## Intracellular metabolites of human BT-474 breast cancer cells across a Fasnall dose series (positive-mode HILIC)

BT-474 human breast cancer cells were treated for 24 h with Fasnall at concentrations from 0.1 to 40 µM, or with the DMSO vehicle, and their intracellular metabolites were measured by targeted LC-MS/MS in positive ion mode. Although Fasnall was reported as a fatty acid synthase inhibitor, this study shows it inhibits mitochondrial respiratory Complex I, causing NADH accumulation.

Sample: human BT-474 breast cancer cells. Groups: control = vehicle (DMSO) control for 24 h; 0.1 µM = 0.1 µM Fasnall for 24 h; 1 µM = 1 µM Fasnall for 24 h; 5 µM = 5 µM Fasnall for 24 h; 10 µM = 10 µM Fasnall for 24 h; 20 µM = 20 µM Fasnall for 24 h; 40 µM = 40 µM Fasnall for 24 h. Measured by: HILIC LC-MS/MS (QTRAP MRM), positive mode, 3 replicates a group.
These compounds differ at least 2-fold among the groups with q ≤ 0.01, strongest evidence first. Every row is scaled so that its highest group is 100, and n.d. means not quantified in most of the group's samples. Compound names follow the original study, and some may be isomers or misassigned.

molecule	control	0.1 µM	1 µM	5 µM	10 µM	20 µM	40 µM
Malonyl-CoA	96	100	77	31	28	26	11
Citrulline	15	14	14	46	58	79	100
Lysine	13	12	18	39	58	73	100
4-Aminobenzoic acid	5	5	10	21	16	18	100
Leucine	18	17	15	24	29	38	100
Histidine	33	30	29	47	58	72	100
Valine	34	31	32	60	70	81	100
Tryptophan	38	34	33	54	65	78	100
Isoleucine	40	37	33	52	63	78	100
Threonine	35	36	32	47	54	72	100
Tyrosine	40	38	32	50	63	78	100
Glutamine	53	48	41	64	76	86	100
Myristoyl-CoA	78	85	100	85	65	57	31
Serine	57	52	44	56	69	82	100
Urea	97	100	92	53	58	46	43
Methionine	57	52	48	66	76	83	100
Pantothenic acid	100	89	80	60	54	55	48
Asparagine	82	74	48	44	54	72	100
NADH	27	33	69	100	83	92	55
Ornithine	56	52	48	49	65	79	100
Cyanocobalamin	34	44	34	52	65	54	100
Folic acid	48	55	71	78	91	63	100

Many amino acids, including lysine, leucine, valine, histidine and tryptophan, rise steadily with dose and peak at 40 µM, as might be expected if growth and protein synthesis slow. Malonyl-CoA falls with dose, while NADH peaks at 5 µM. 4-Aminobenzoic acid, folic acid and cyanocobalamin are medium components, so their intracellular signals may partly reflect uptake or residual medium.